Title: Secreted proteins of mouse 9091 pancreatic cancer cells over a trametinib plus nintedanib time course (1 to 326 of 979)

Culture supernatants of a mouse KRAS-mutant pancreatic ductal adenocarcinoma cell line, 9091, were concentrated and analysed by label-free proteomics. Supernatants were collected from untreated cells and from cells given trametinib plus nintedanib for 3 or 7 days. Trametinib inhibits MEK1/2 downstream of KRAS, and nintedanib is a multi-kinase inhibitor of receptors including VEGFR, PDGFR and FGFR. The combination was reported to act synergistically against mesenchymal pancreatic cancer, causing cell cycle arrest, cell death and an interferon response.

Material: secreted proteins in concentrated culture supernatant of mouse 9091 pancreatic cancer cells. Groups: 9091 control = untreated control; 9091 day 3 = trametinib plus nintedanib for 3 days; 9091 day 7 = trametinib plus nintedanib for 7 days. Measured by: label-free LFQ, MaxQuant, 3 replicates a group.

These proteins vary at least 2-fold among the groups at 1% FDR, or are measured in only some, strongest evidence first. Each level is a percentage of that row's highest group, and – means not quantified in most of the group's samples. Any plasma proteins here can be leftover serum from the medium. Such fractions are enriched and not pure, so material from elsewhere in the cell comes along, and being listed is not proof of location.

Gene,Name,9091 control,9091 day 3,9091 day 7
Negr1,Neuronal growth regulator 1,<1,25,100
Nptx1,Neuronal pentraxin-1,100,3,<1
Nptxr,Neuronal pentraxin receptor,100,<1,<1
Thsd7a,Thrombospondin type-1 domain-containing protein 7A,<1,21,100
Tnfrsf12a,Tumor necrosis factor receptor superfamily member 12A,100,1,<1
Col12a1,Collagen alpha-1(XII) chain,<1,35,100
Esm1,Endothelial cell-specific molecule 1,100,2,1
Cst6,Cystatin E/M,100,<1,<1
Timp1,Metalloproteinase inhibitor 1,100,2,2
Islr,Immunoglobulin superfamily containing leucine-rich repeat protein,<1,61,100
Cfh,Complement factor H,<1,35,100
Sema5a,Semaphorin-5A,100,3,1
Ogn,Mimecan,2,43,100
P10404,MLV-related proviral Env polyprotein,100,4,4
Flt1,Vascular endothelial growth factor receptor 1,100,1,<1
Stc2,Stanniocalcin-2,100,2,2
Ckb,Creatine kinase B-type,5,58,100
Ccn2,CCN family member 2,100,7,4
H2-K1,"H-2 class I histocompatibility antigen, K-B alpha chain",100,8,4
Tfrc,Transferrin receptor protein 1,100,6,1
Mybbp1a,Myb-binding protein 1A,100,2,6
Angptl2,Angiopoietin-related protein 2,100,2,<1
C1ra/C1rb,Complement C1r-A subcomponent,4,49,100
Serpinb1a,Leukocyte elastase inhibitor A,2,100,78
Numa1,Nuclear mitotic apparatus protein 1,1,71,100
Prune2,Protein prune homolog 2,100,3,3
Nrcam,Neuronal cell adhesion molecule,100,5,4
Gstm2,Glutathione S-transferase Mu 2,7,70,100
Flrt2,Leucine-rich repeat transmembrane protein FLRT2,3,65,100
Sema3b,Semaphorin-3B,100,3,9
Golgb1,Golgin B1,4,95,100
Sord,Sorbitol dehydrogenase,4,76,100
Angpt1,Angiopoietin-1,3,52,100
Sema3f,Semaphorin-3F,100,5,1
Dcn,Decorin,3,99,100
Tinagl1,Tubulointerstitial nephritis antigen-like,100,6,6
Spp1,Osteopontin,100,8,7
Oplah,5-oxoprolinase,2,87,100
Sil1,Nucleotide exchange factor SIL1,100,1,5
Adam19,Disintegrin and metalloproteinase domain-containing protein 19,100,6,2
Ccdc80,Coiled-coil domain-containing protein 80,3,92,100
Omd,Osteomodulin,6,38,100
Scpep1,Retinoid-inducible serine carboxypeptidase,100,13,9
Nes,Nestin,100,16,11
Sema4b,Semaphorin-4B,100,11,10
Axl,Tyrosine-protein kinase receptor UFO,100,13,10
Cd248,Endosialin,6,61,100
Fhl1,Four and a half LIM domains protein 1,11,71,100
Ehbp1,EH domain-binding protein 1,100,7,4
Golm1,Golgi membrane protein 1,100,9,6
Ltbp1,Latent-transforming growth factor beta-binding protein 1,100,10,12
Cbr1,Carbonyl reductase [NADPH] 1,5,76,100
Prelp,Prolargin,4,77,100
Sema3e,Semaphorin-3E,100,8,2
Pdgfa,Platelet-derived growth factor subunit A,100,5,8
H4c1,Histone H4,9,42,100
Pcsk9,Proprotein convertase subtilisin/kexin type 9,100,41,7
Spon2,Spondin-2,5,100,79
Lamc2,Laminin subunit gamma-2,100,8,6
Epha2,Ephrin type-A receptor 2,100,14,11
Plxdc2,Plexin domain-containing protein 2,10,100,99
H1-0,Histone H1.0,7,39,100
Adamtsl3,ADAMTS-like 3,100,6,17
Tnfrsf22,Tumor necrosis factor receptor superfamily member 22,100,10,8
Samhd1,Deoxynucleoside triphosphate triphosphohydrolase SAMHD1,8,100,71
Ddah2,Putative hydrolase DDAH2,12,60,100
Crim1,Cysteine-rich motor neuron 1 protein,100,8,12
Sdc4,Syndecan-4,100,4,12
Cxadr,Coxsackievirus and adenovirus receptor homolog,100,6,8
Ptgr2,Prostaglandin reductase 2,6,100,86
Hbegf,Proheparin-binding EGF-like growth factor,100,5,–
Mvk,Mevalonate kinase,5,100,36
Inhba,Inhibin beta A chain,100,19,7
Sdf2,Stromal cell-derived factor 2,100,4,17
Ctsl,Procathepsin L,100,12,11
Srrt,Serrate RNA effector molecule homolog,8,77,100
Erfe,Erythroferrone,100,10,8
Vldlr,Very low-density lipoprotein receptor,100,5,8
Calu,Calumenin,100,14,24
Il1rl1,Interleukin-1 receptor-like 1,100,5,8
Erp44,Endoplasmic reticulum resident protein 44,100,14,21
Cpsf6,Cleavage and polyadenylation specificity factor subunit 6,8,100,82
Bdnf,Neurotrophic factor BDNF precursor form,100,14,6
Plod3,Multifunctional procollagen lysine hydroxylase and glycosyltransferase LH3,100,14,15
Ldlr,Low-density lipoprotein receptor,100,21,10
Rcn3,Reticulocalbin-3,10,35,100
Tsku,Tsukushi,100,–,6
Igfbp3,Insulin-like growth factor-binding protein 3,100,12,23
Mat2b,Methionine adenosyltransferase 2 subunit beta,12,100,66
Serpinb6b,NK13,15,89,100
Sema3a,Semaphorin-3A,100,18,9
Lgals3bp,Galectin-3-binding protein,100,24,16
Uxs1,UDP-glucuronic acid decarboxylase 1,100,8,16
Pter,N-acetyltaurine hydrolase,9,100,96
Luc7l2,Putative RNA-binding protein Luc7-like 2,11,83,100
B4galt6,"Beta-1,4-galactosyltransferase 6",100,11,7
Ddr2,Discoidin domain-containing receptor 2,100,5,8
Pla2g7,Platelet-activating factor acetylhydrolase,100,20,13
Tnfrsf1b,Tumor necrosis factor receptor superfamily member 1B,100,11,11
Arl6ip1,ADP-ribosylation factor-like protein 6-interacting protein 1,100,13,9
Gstm1,Glutathione S-transferase Mu 1,17,80,100
Abcf2,ATP-binding cassette sub-family F member 2,100,11,9
Lmnb1,Lamin-B1,10,80,100
Creg1,Protein CREG1,100,16,16
Dkk3,Dickkopf-related protein 3,8,100,84
Rnaset2b/Rnaset2a,Ribonuclease T2-B,100,15,14
Rtn4,Reticulon-4,100,16,29
Gcnt2,Glucosaminyl (N-acetyl) transferase 2 (I blood group),100,5,8
Unc5c,Netrin receptor UNC5C,4,69,100
Lama4,Laminin subunit alpha-4,10,42,100
Rtn3,Reticulon-3,100,13,18
Dkk2,Dickkopf-related protein 2,100,14,12
Fmod,Fibromodulin,9,47,100
Ephb3,Ephrin type-B receptor 3,9,74,100
Csad,Cysteine sulfinic acid decarboxylase,11,100,91
Gfra2,GDNF family receptor alpha-2,100,4,–
Ace,Angiotensin-converting enzyme,100,7,9
Fkbp5,Peptidyl-prolyl cis-trans isomerase FKBP5,100,15,14
Aldoc,Fructose-bisphosphate aldolase C,9,100,66
H2-D1,"H-2 class I histocompatibility antigen, D-B alpha chain",100,20,15
Cthrc1,Collagen triple helix repeat-containing protein 1,11,100,17
Ctbs,Di-N-acetylchitobiase,100,16,24
Smarcc2,SWI/SNF complex subunit SMARCC2,15,75,100
Cdk1,Cyclin-dependent kinase 1,100,9,–
Galnt1,Polypeptide N-acetylgalactosaminyltransferase 1,100,15,11
Naaa,N-acylethanolamine-hydrolyzing acid amidase,100,17,17
Chst1,Carbohydrate sulfotransferase 1,100,10,–
Galns,N-acetylgalactosamine-6-sulfatase,100,18,21
App,Amyloid-beta precursor protein,100,22,19
St3gal4,"CMP-N-acetylneuraminate-beta-galactosamide-alpha-2,3-sialyltransferase 4",7,48,100
Dcbld2,"Discoidin, CUB and LCCL domain-containing protein 2",100,40,11
Robo2,Roundabout homolog 2,4,96,100
Cd44,CD44 antigen,100,23,14
Tial1,Nucleolysin TIAR,11,100,81
Csf1,Macrophage colony-stimulating factor 1,100,16,19
Eps8,Epidermal growth factor receptor kinase substrate 8,100,21,15
Qsox2,Sulfhydryl oxidase 2,100,14,19
Robo1,Roundabout homolog 1,9,68,100
Col6a3,Collagen alpha-3(VI) chain,100,23,16
Ppt2,Lysosomal thioesterase PPT2,100,17,15
Tnfsf9,Tumor necrosis factor ligand superfamily member 9,100,14,14
Ssc5d,Soluble scavenger receptor cysteine-rich domain-containing protein SSC5D,5,100,32
Ank3,Ankyrin-3,100,29,5
Acss2,"Acetyl-coenzyme A synthetase, cytoplasmic",17,100,6
Qpct,Glutaminyl-peptide cyclotransferase,100,13,18
Pdgfrb,Platelet-derived growth factor receptor beta,9,100,89
Dst,Dystonin,100,27,15
Dnajb11,DnaJ homolog subfamily B member 11,100,16,26
Krt8,"Keratin, type II cytoskeletal 8",100,15,22
H2-Q4,"Histocompatibility 2, Q region locus 4",100,19,14
Galnt7,N-acetylgalactosaminyltransferase 7,100,6,7
Comp,Cartilage oligomeric matrix protein,10,100,52
Raly,RNA-binding protein Raly,8,63,100
Hspa13,Heat shock 70 kDa protein 13,100,21,20
Asns,Asparagine synthetase [glutamine-hydrolyzing],100,33,11
Tnfrsf1a,Tumor necrosis factor receptor superfamily member 1A,100,15,18
Reep5,Receptor expression-enhancing protein 5,100,14,18
Aldh1a1,Aldehyde dehydrogenase 1A1,20,100,73
H2az2/H2az1,Histone H2A.V,14,59,100
Gmds,"GDP-mannose 4,6 dehydratase",8,99,100
Ppib,Peptidyl-prolyl cis-trans isomerase B,100,20,28
Xpo7,Exportin-7,9,100,34
Pgghg,Protein-glucosylgalactosylhydroxylysine glucosidase,12,58,100
Mcm2,DNA replication licensing factor MCM2,100,51,9
Cad,Multifunctional protein CAD,100,11,9
Ifi30,Gamma-interferon-inducible lysosomal thiol reductase,100,32,16
Uba2,SUMO-activating enzyme subunit 2,17,100,82
Ctsb,Cathepsin B,100,22,25
Gpnmb,Transmembrane glycoprotein NMB,100,13,12
Adam9,Disintegrin and metalloproteinase domain-containing protein 9,100,19,15
Serpinb9,Leukocyte elastase inhibitor,21,99,100
Ctsc,Dipeptidyl peptidase 1,100,19,24
Ctsz,Cathepsin Z,100,20,21
Igfbp4,Insulin-like growth factor-binding protein 4,100,19,20
Lmna,Prelamin-A/C,22,74,100
Cbx1,Chromobox protein homolog 1,13,62,100
St6gal1,"Beta-galactoside alpha-2,6-sialyltransferase 1",100,51,6
Minpp1,Multiple inositol polyphosphate phosphatase 1,100,22,19
Susd5,Sushi domain containing 5,16,100,67
Plaur,Urokinase plasminogen activator surface receptor,100,17,17
B2m,Beta-2-microglobulin,100,37,18
Plod1,"Procollagen-lysine,2-oxoglutarate 5-dioxygenase 1",100,23,22
Actn3,Alpha-actinin-3,100,36,11
Cgref1,Cell growth regulator with EF hand domain protein 1,100,22,12
Asah1,Acid ceramidase,100,25,25
Asap1,"Arf-GAP with SH3 domain, ANK repeat and PH domain-containing protein 1",8,59,100
Hyou1,Hypoxia up-regulated protein 1,100,23,34
Krt18,"Keratin, type I cytoskeletal 18",100,18,23
Tpp1,Tripeptidyl-peptidase 1,100,28,23
Mcm6,DNA replication licensing factor MCM6,100,58,8
Ifitm3,Interferon-induced transmembrane protein 3,100,39,11
Ak1,Adenylate kinase isoenzyme 1,21,100,88
Krt19,"Keratin, type I cytoskeletal 19",100,20,27
Fubp1,Far upstream element-binding protein 1,9,100,90
Os9,Protein OS-9,100,9,5
Ifnar2,Interferon alpha/beta receptor 2,100,25,23
Slc39a10,Zinc transporter ZIP10,100,18,26
H1-5,Histone H1.5,18,43,100
Galk2,N-acetylgalactosamine kinase,9,100,90
Megf10,Multiple epidermal growth factor-like domains protein 10,100,28,18
Ngf,Beta-nerve growth factor,100,11,–
Hexb,Beta-hexosaminidase subunit beta,100,26,32
Qsox1,Sulfhydryl oxidase 1,100,33,22
Atp6ap2,Renin receptor,100,22,22
Slc39a6,Zinc transporter ZIP6,100,16,27
Col3a1,Collagen alpha-1(III) chain,19,100,81
Mydgf,Myeloid-derived growth factor,100,21,39
Api5,Apoptosis inhibitor 5,18,100,98
Ranbp2,E3 SUMO-protein ligase RanBP2,20,93,100
L3hypdh,Trans-L-3-hydroxyproline dehydratase,100,17,16
Sod2,"Superoxide dismutase [Mn], mitochondrial",21,39,100
Macroh2a1,Core histone macro-H2A.1,15,89,100
Crlf2,Cytokine receptor-like factor 2,100,–,14
Aplp2,Amyloid beta precursor like protein 2,100,20,27
Smpdl3a,Cyclic GMP-AMP phosphodiesterase SMPDL3A,8,81,100
Lgmn,Legumain,100,31,22
Cpe,Carboxypeptidase E,100,34,23
Pcdh7,Protocadherin 7,23,88,100
Slc12a2,Solute carrier family 12 member 2,100,31,19
Plec,Plectin,100,34,30
Matn3,Matrilin-3,13,100,50
Srrm2,Serine/arginine repetitive matrix protein 2,15,94,100
Rnf213,E3 ubiquitin-protein ligase RNF213,100,24,13
Fzd2/Fzd7,Frizzled-2,18,69,100
Gask1b,Golgi-associated kinase 1B,100,21,19
Psat1,Phosphoserine aminotransferase,100,48,27
Fst,Follistatin,100,21,26
Cdh1,Cadherin-1,15,100,97
Ppat,Amidophosphoribosyltransferase,100,98,12
Gsta4,Glutathione S-transferase A4,16,53,100
H1-2,Histone H1.2,19,44,100
Atp6ap1,V-type proton ATPase subunit S1,100,22,25
Crip1,Cysteine-rich protein 1,24,100,85
Vil1,Villin-1,100,19,20
Lrp6,Low-density lipoprotein receptor-related protein 6,25,66,100
Ndst1,Bifunctional heparan sulfate N-deacetylase/N-sulfotransferase 1,100,34,19
Idh1,Isocitrate dehydrogenase [NADP] cytoplasmic,26,100,90
Lamp2,Lysosome-associated membrane glycoprotein 2,26,40,100
Pcdhga5,Protocadherin gamma A5,18,100,72
Map1b,Microtubule-associated protein 1B,100,29,28
Tspan8,Tetraspanin-8,13,78,100
Adss2,Adenylosuccinate synthetase isozyme 2,100,45,24
Cln5,Bis(monoacylglycero)phosphate synthase CLN5,100,24,30
Thbs2,Thrombospondin-2,100,20,20
Ctsa,Lysosomal protective protein,100,32,27
Eif4a2,Eukaryotic initiation factor 4A-II,18,100,84
Sdf4,45 kDa calcium-binding protein,100,25,29
Adss1,Adenylosuccinate synthetase isozyme 1,24,100,83
B4galt5,"Beta-1,4-galactosyltransferase 5",100,22,22
Rbbp9,Serine hydrolase RBBP9,26,83,100
Il1rap,Interleukin-1 receptor accessory protein,100,21,21
Fkbp10,Peptidyl-prolyl cis-trans isomerase FKBP10,100,22,30
Scarf2,Scavenger receptor class F member 2,26,68,100
Anpep,Aminopeptidase N,9,34,100
Adamts1,A disintegrin and metalloproteinase with thrombospondin motifs 1,25,92,100
Vnn1,Pantetheinase,22,42,100
Khdrbs1,"KH domain-containing, RNA-binding, signal transduction-associated protein 1",24,68,100
Neu1,Sialidase-1,100,34,28
Kiaa0319l,Dyslexia-associated protein KIAA0319-like protein,100,19,13
Oaf,Out at first protein homolog,100,27,25
Bub3,Mitotic checkpoint protein BUB3,13,90,100
Tgfbr2,TGF-beta receptor type-2,21,62,100
Nop56,Nucleolar protein 56,50,11,100
Galm,Galactose mutarotase,26,64,100
Olfml3,Olfactomedin-like protein 3,13,100,25
Fam3c,Protein FAM3C,100,26,38
Timp3,Metalloproteinase inhibitor 3,100,14,15
Adk,Adenosine kinase,26,100,100
Hmgcs1,"Hydroxymethylglutaryl-CoA synthase, cytoplasmic",100,89,20
Nlgn4l,Neuroligin 4-like,14,100,45
Galnt4,Polypeptide N-acetylgalactosaminyltransferase 4,100,21,20
Ewsr1,RNA-binding protein EWS,20,85,100
Grn,Progranulin,100,30,28
Fuom,Fucose mutarotase,100,19,22
Sparc,SPARC,100,29,27
Pts,6-pyruvoyl tetrahydrobiopterin synthase,22,73,100
Lgals9,Galectin-9,100,–,12
Nid1,Nidogen-1,100,29,33
Col6a1,Collagen alpha-1(VI) chain,16,69,100
Gpc4,Glypican-4,24,38,100
Sf1,Splicing factor 1,19,100,100
Hspg2,Basement membrane-specific heparan sulfate proteoglycan core protein,100,26,29
Hexa,Beta-hexosaminidase subunit alpha,100,31,35
Cluh,Clustered mitochondria protein homolog,100,67,15
Cars1,"Cysteine--tRNA ligase, cytoplasmic",100,56,31
Scrn1,Secernin-1,30,79,100
Cdc5l,Cell division cycle 5-like protein,17,80,100
Slc3a2,Amino acid transporter heavy chain SLC3A2,100,21,21
Cdh13,Cadherin-13,100,30,31
Ldhb,L-lactate dehydrogenase B chain,26,65,100
Pdgfd,Platelet-derived growth factor D,20,41,100
Mia3,Transport and Golgi organization protein 1 homolog,100,21,57
Cryz,Quinone oxidoreductase,28,82,100
Efcab14,EF-hand calcium-binding domain-containing protein 14,100,–,18
Entpd6,Ectonucleoside triphosphate diphosphohydrolase 6,100,16,–
Ganab,Neutral alpha-glucosidase AB,100,32,55
Smoc2,SPARC-related modular calcium-binding protein 2,20,31,100
Kitlg,Kit ligand,100,23,38
Lama5,Laminin subunit alpha-5,100,27,26
Spr,Sepiapterin reductase,23,100,95
Atp5if1,"ATPase inhibitor, mitochondrial",42,24,100
Gcnt1,"Beta-1,3-galactosyl-O-glycosyl-glycoprotein beta-1,6-N-acetylglucosaminyltransferase",100,28,25
Fuca2,Plasma alpha-L-fucosidase,100,28,27
Loxl3,Lysyl oxidase homolog 3,16,78,100
Tor1b,Torsin-1B,100,29,18
Sema3c,Semaphorin-3C,100,22,19
Gla,Alpha-galactosidase A,100,29,35
Abhd14b,Putative protein-lysine deacylase ABHD14B,35,100,94
Vim,Vimentin,100,38,41
Hnrnpr,Heterogeneous nuclear ribonucleoprotein Q,27,100,82
Mmp2,72 kDa type IV collagenase,17,100,92
Cirbp,Cold-inducible RNA-binding protein,21,62,100
Naxe,NAD(P)H-hydrate epimerase,33,80,100
Prmt3,Protein arginine N-methyltransferase 3,100,32,24
Tnfrsf23,Tumor necrosis factor receptor superfamily member 23,100,24,21
Ptma,Prothymosin alpha,100,24,55
Ddt,D-dopachrome decarboxylase,28,81,100
Avil,Advillin,100,66,31
Lamp1,Lysosome-associated membrane glycoprotein 1,32,34,100
Cachd1,VWFA and cache domain-containing protein 1,100,22,44
Cspg4,Chondroitin sulfate proteoglycan 4,100,43,24
Sema7a,Semaphorin-7A,100,20,29
Rcn1,Reticulocalbin-1,63,30,100
Furin,Furin,100,8,10
Fbln5,Fibulin-5,23,74,100
Mcm3,DNA replication licensing factor MCM3,98,100,16

Several secreted products of growth-factor and ERK-driven transcription, including Timp1, Esm1, Stc2, Ccn2 (CTGF) and soluble Flt1, fall to a few percent of their untreated level by day 3 and stay low. Extracellular matrix and complement proteins such as collagen XII, mimecan (Ogn), complement factor H and C1r rise progressively to day 7, and E-cadherin is higher after treatment. Histone H1.4 also peaks at day 7; because the drugs kill cells, some intracellular proteins in the medium may come from dying cells rather than secretion.